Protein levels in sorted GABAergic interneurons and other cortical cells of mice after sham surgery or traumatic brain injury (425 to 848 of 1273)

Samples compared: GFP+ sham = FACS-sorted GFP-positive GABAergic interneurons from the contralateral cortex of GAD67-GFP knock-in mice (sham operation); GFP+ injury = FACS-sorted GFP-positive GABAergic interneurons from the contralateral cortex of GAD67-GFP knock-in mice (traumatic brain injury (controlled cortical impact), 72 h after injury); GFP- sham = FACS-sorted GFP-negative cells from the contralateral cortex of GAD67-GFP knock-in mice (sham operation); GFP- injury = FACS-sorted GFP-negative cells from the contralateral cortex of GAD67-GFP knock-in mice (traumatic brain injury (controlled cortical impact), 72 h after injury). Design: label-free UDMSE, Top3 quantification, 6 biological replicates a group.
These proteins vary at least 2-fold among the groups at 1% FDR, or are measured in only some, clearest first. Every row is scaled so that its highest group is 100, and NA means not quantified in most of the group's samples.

Gene	GFP+ sham	GFP+ injury	GFP- sham	GFP- injury
Tor1aip2	43	34	100	94
Atm	100	100	54	28
Usp24	37	42	100	83
Hsd17b11	39	31	100	100
Gspt2	35	45	82	100
Nebl	NA	30	90	100
Kif3c	41	28	100	64
Gtf2b	100	72	27	28
Mtrr	100	57	14	12
Gpi	46	48	100	97
Atrx	94	100	24	23
Ticrr	100	85	28	26
Agps	28	36	98	100
Fkbp15	37	41	95	100
Brpf1	100	55	20	24
Actr1b	100	50	24	28
Celsr1	54	27	95	100
Slc25a5	46	47	97	100
Atp1b3	29	34	81	100
Ermn	28	34	88	100
Gss	41	36	100	98
Magi3	32	22	100	62
Itga6	37	20	93	100
Lama1	NA	37	100	91
Coro7	45	55	99	100
Ckmt2	61	100	22	19
Nek7	42	35	96	100
Krt18	100	78	28	17
Mpi	33	42	92	100
Cftr	82	100	26	23
Bcr	71	100	28	16
Epha10	31	32	90	100
Srsf9	50	42	96	100
Sec31b	99	100	33	37
Alms1	34	32	100	100
Sra1	14	22	100	NA
Idh3g	30	53	100	87
Fubp1	87	100	41	44
Atad2	14	19	100	77
Kdm5c	42	33	95	100
Pafah1b2	100	80	22	28
Xpnpep1	27	48	94	100
Tmem263	98	100	38	36
Iqgap2	76	100	35	25
Dnaja1	100	68	35	37
Ephx2	NA	27	100	75
Rbm4	76	100	41	42
Stambp	23	29	57	100
Kctd16	44	31	97	100
Agpat3	42	31	100	93
Tubb2a	94	100	49	47
Insrr	100	79	16	16
Pgd	34	47	86	100
Prodh	37	38	100	94
Tgm2	36	51	100	98
Olfml3	73	100	23	27
Abca1	70	100	34	40
Sorl1	100	69	32	24
Tnn	100	91	25	13
Acap2	42	44	100	93
Cyp2c40	100	95	31	29
Agk	17	21	100	87
Txnrd2	100	86	37	29
Arhgap17	38	45	92	100
Sycp2	100	80	32	37
Parva	40	39	100	93
Smarcd2	NA	31	100	94
Abhd3	44	28	100	96
Man2b1	35	39	99	100
Ppp1r21	41	52	95	100
Hbb-b2	100	96	34	51
Dhrs4	29	46	85	100
Krt7	13	27	16	100
Adgrf5	100	66	35	27
Bmp2k	34	34	98	100
Exoc6	32	33	82	100
Poldip3	92	100	42	42
Cops7b	NA	7	51	100
Fmnl1	NA	20	100	91
Hivep1	77	100	26	18
Zfhx4	76	100	45	32
Gap43	100	94	32	47
Ythdf2	93	100	33	56
Arhgdia	39	51	92	100
Dhx40	100	92	46	19
Thoc3	84	100	56	27
Rab8b	41	45	80	100
Pcyt1b	100	81	34	33
Tmem109	48	33	100	94
Dnm2	29	58	98	100
Kif24	95	100	43	40
Kmt2b	92	100	33	25
Cirbp	100	79	36	39
Pcmt1	100	81	31	23
Pdk1	NA	31	88	100
Hepacam	37	36	100	99
Lima1	100	61	19	24
Lactb	30	31	100	92
Pnkp	45	34	100	100
Ftl1	83	100	35	55
Pde3a	40	100	13	13
Rabgap1	42	30	100	91
Snx5	45	39	81	100
Dnajc7	100	84	54	40
Osbpl11	100	92	32	27
Aqp4	29	27	100	72
Cfap20dc	100	45	12	15
Mpdz	100	44	21	24
Arpc1a	89	100	29	25
Sf3b4	100	100	21	24
Polr2h	100	58	28	34
Rasa4	100	59	14	14
Capn9	14	23	13	100
Sorbs1	40	45	99	100
Dennd10	NA	30	95	100
Rpa3	100	56	32	34
Myo15a	84	100	32	38
Pak1	100	98	27	22
Scamp2	34	24	71	100
Pkd1l1	76	100	38	38
Pcbp4	100	94	38	40
Col6a1	23	20	100	85
Atp8a2	100	63	21	22
Pfkl	31	38	86	100
Amph	91	100	37	41
Plekhg2	100	99	17	52
Abca4	36	42	100	89
Prxl2a	49	43	100	86
Cdkn1b	97	100	41	44
Ago1	100	73	29	29
Irf2bpl	100	99	50	39
Gcc2	100	58	32	30
Flii	100	39	16	15
Irf2bp2	44	46	100	97
Map4k2	100	74	43	36
Relch	91	100	35	38
Prmt8	40	35	95	100
Pfkm	42	36	100	89
Ubl4a	44	50	100	80
Npc2	36	53	94	100
Sytl4	84	100	30	35
Ech1	46	38	100	92
Mat2a	23	61	95	100
Ankrd13a	NA	25	85	100
Decr1	29	43	100	89
Taok3	100	77	31	28
Pkn3	28	55	100	82
Tomm70	42	47	95	100
Abl1	30	34	100	61
Mtss2	88	100	39	50
Kifc1	100	45	17	NA
Uchl1	74	100	35	38
Ptbp1	41	34	100	98
Enoph1	39	46	81	100
Scamp1	15	42	69	100
Echdc1	52	36	98	100
Dhfr	95	100	36	40
Lta4h	41	45	94	100
Tpi1	43	50	93	100
Pmm2	39	41	100	92
Akt1	100	60	37	43
Brk1	NA	31	83	100
Myadm	NA	28	97	100
Prdm1	84	100	25	24
Col11a2	96	100	63	39
Cdk2ap1	100	68	33	35
Dgke	100	86	27	29
Rock1	41	29	100	74
Shprh	89	100	NA	28
Ywhah	39	49	100	86
Gria4	18	23	65	100
Tg	100	76	33	39
Sh3gl2	96	100	46	46
Stxbp1	100	94	45	44
Lin7b	60	100	46	36
Rap1a	61	40	99	100
Fancd2	38	41	88	100
Add3	42	36	100	90
Rbm28	100	79	34	28
Pum1	57	100	49	30
Pabpn1	100	90	48	42
Itm2b	NA	27	100	79
Gstm6	99	100	21	43
Dync1li1	79	100	43	49
Tmtc3	100	84	23	24
Ddx4	54	33	100	98
Cetn2	93	100	22	16
H3c2	100	74	41	65
Ephb2	94	100	26	24
Smc5	27	29	100	73
Jakmip1	14	100	NA	NA
Nlrp1b	34	41	97	100
Fiz1	100	75	37	49
Hadh	43	35	100	92
Actr3	42	51	89	100
Ubxn7	94	100	43	48
Mgll	33	37	100	92
Ubp1	NA	34	77	100
Ctsb	47	44	90	100
Naa50	100	100	40	44
Gtf3c2	100	63	46	37
Prr3	100	74	34	37
Pcbd2	64	100	28	33
Osbpl3	NA	36	62	100
Cep78	12	21	45	100
Phldb1	100	76	55	44
Itsn2	34	39	100	81
Dnajc3	47	37	97	100
Rras2	44	40	96	100
Zfpm1	38	34	NA	100
Ak2	42	46	100	96
Ctnna2	100	83	48	40
Akt2	28	100	81	60
Irgq	98	100	NA	30
Pogz	100	83	48	44
Kif4	32	66	100	93
Txnrd1	67	100	37	36
Pitpna	46	41	92	100
Cdc26	100	98	42	45
Rhoa	39	55	96	100
Qdpr	47	55	100	93
Lats2	57	100	23	27
Wdr1	37	42	92	100
Isg20l2	100	92	45	40
Szt2	20	22	100	82
Rps6ka5	48	45	100	92
Aldh1a1	NA	39	100	97
Jak1	35	38	87	100
Abcb4	100	28	13	19
Nsun6	NA	28	100	65
Trmt2a	47	55	93	100
Tspan7	NA	28	100	97
Sun2	57	100	22	34
Ppp2ca	100	78	34	43
Hexb	43	47	100	100
Trpv6	NA	19	73	100
Rpl31	100	88	43	44
Comt	50	41	94	100
Wdr5	94	100	46	48
Topbp1	78	100	29	28
Abcd1	42	39	85	100
Lyn	73	21	90	100
Vps50	100	73	39	41
Atn1	NA	44	100	30
Npepl1	NA	37	80	100
Stard9	100	81	29	28
Dtymk	100	69	34	30
Gdap1l1	61	100	31	30
Mcm6	96	100	44	41
Tdrd1	100	69	33	30
Hspg2	100	90	51	36
Zbtb45	91	100	38	28
Dnm1l	100	80	30	35
Disp1	89	100	40	34
Blm	100	89	29	35
Lamp1	69	43	100	94
Pcnt	21	45	81	100
Ubr4	100	75	38	31
Ostc	31	56	100	89
Khdrbs2	100	97	59	45
Hmgcl	35	39	100	49
Col6a6	100	55	36	32
Dsg2	85	100	36	32
Gstm5	32	45	100	92
Usp1	100	83	27	41
Vsnl1	100	88	47	54
Atp6v1d	42	54	92	100
Stx7	45	48	76	100
Osbp	100	70	27	21
Rcn2	37	43	100	79
Iars2	36	42	87	100
Map3k20	65	100	31	28
Pkm	43	60	97	100
Sh3tc2	31	67	92	100
Mroh2a	19	21	97	100
Ehmt2	100	98	50	45
Stat5b	100	81	37	53
Dhrs7	41	41	100	96
Ly75	NA	43	98	100
F8	NA	35	84	100
Clic4	38	53	96	100
Kat2b	100	77	39	37
Mylk	20	30	52	100
Rpl27	100	80	41	50
Pus10	NA	32	100	75
Phactr3	81	100	41	31
Mbd3	88	100	48	54
Vwa5b1	98	100	32	23
Meis1	100	99	32	NA
Lgmn	34	33	70	100
Cars1	45	47	100	100
Mcf2l	100	80	41	31
Ncf4	100	74	22	28
Efcab6	100	88	34	38
Marf1	42	49	100	95
Cntrl	100	98	37	50
Des	45	44	99	100
Cemip2	100	85	20	23
Pgk1	34	45	94	100
Vps11	97	100	49	54
Tubb1	48	35	100	88
Apob	100	78	45	40
Patj	90	100	55	47
Git2	44	36	83	100
Trpm2	84	100	44	35
Itpa	83	100	45	47
Arpc3	42	52	100	98
Aqr	43	50	100	71
Mtdh	73	45	100	90
Slc1a3	34	47	93	100
Mtrex	69	100	39	38
Rab3b	39	44	100	82
Myl12b	56	49	91	100
Atp6v0a2	NA	25	100	95
Ints1	100	97	33	36
Hibch	48	48	88	100
Prepl	100	92	53	32
Arpp19	NA	100	42	39
Dcaf1	80	100	38	36
Dlgap4	81	100	40	29
Ppm1f	41	51	100	91
Samm50	45	45	100	92
Ttc7b	100	69	36	26
Gucy2g	100	79	30	47
Rab4a	34	67	100	98
Phf14	100	93	43	37
Rundc3a	87	100	46	43
Mink1	94	100	79	46
Gdap1	91	100	33	33
Ppp2r5a	33	42	98	100
Taldo1	48	50	95	100
Ldhb	40	57	100	96
U2af1	100	98	54	49
Kndc1	100	87	32	24
Sh3bgrl	66	100	41	42
Nans	40	56	75	100
Pip4k2a	30	48	92	100
Cplx1	51	100	40	45
Dnaja2	100	85	35	34
Dapk1	100	92	44	35
Ank1	100	77	38	36
Mlec	57	48	100	90
Apc2	86	63	21	100
Ifih1	36	50	81	100
Kpna1	49	48	100	94
Bcat1	100	98	31	29
Plod1	NA	46	100	96
Flot1	100	99	44	45
Ddx24	22	18	100	26
Ehd3	95	100	47	55
Apex1	37	48	97	100
Q8R3Y5	100	84	39	53
Psmc3	42	52	81	100
Hecw1	NA	100	28	NA
Psmb5	75	100	40	37
Capns1	50	40	94	100
Tbp	NA	35	83	100
Crtc1	81	100	NA	32
Tpm2	47	50	100	89
Suox	NA	42	90	100
Kif16b	97	100	29	62
Ppm1g	100	85	44	46
Ptprs	100	88	36	37
Cdc37	100	97	43	50
Bphl	57	42	100	89
Dnajc9	100	88	56	50
Cnrip1	100	92	47	46
Pygm	34	37	100	56
Pym1	93	100	30	44
Mysm1	34	56	100	93
Vdac1	44	54	100	99
Rbm20	100	53	45	38
Galk1	49	46	100	91
Lemd3	100	99	38	34
Trappc2l	38	51	90	100
Plce1	100	87	36	63
Sec61a1	52	37	76	100
Ube2e2	100	87	34	39
Snca	100	96	38	66
Pcnp	25	42	84	100
Filip1	38	44	94	100
Vps26c	NA	43	75	100
Tagln3	55	100	33	31
Bltp2	71	100	49	42
Ctcfl	88	100	48	54
Plekhh1	100	97	31	45
Ethe1	44	46	91	100
Mt2	35	29	66	100
Camk2b	100	86	32	49
Tenm1	100	100	47	50
Pdzrn3	31	73	72	100
Ppif	33	89	72	100
Ptges2	48	39	88	100
Aldh4a1	47	37	83	100
Cth	NA	39	100	87
Gnat1	NA	NA	36	100
Naip2	100	100	42	45
Pdia5	47	50	91	100
Acaca	100	81	40	35
Ppp2cb	40	68	100	91
Csad	32	NA	86	100
Psap	50	48	100	97
Acaa1b	31	55	100	91
Prkar2a	41	60	83	100
Uqcrh	34	50	83	100
Adam17	28	38	97	100
Frmd4b	NA	40	100	82
Dhtkd1	81	100	47	35
Carhsp1	61	100	34	43
Prpf38a	100	68	42	35
Nmt1	54	45	81	100
Atp7a	46	34	95	100
H2ac12	NA	100	40	64
Ppip5k1	100	87	39	42
Epm2aip1	100	94	42	40
Tenm4	27	51	100	91
Pnn	100	96	50	48
Pi4ka	100	75	33	31
Gripap1	100	82	26	23
G6pd2	38	27	78	100
Snx7	34	41	84	100
Tmed2	44	43	100	97
Fam162a	49	35	100	70
Eif4g2	100	89	39	52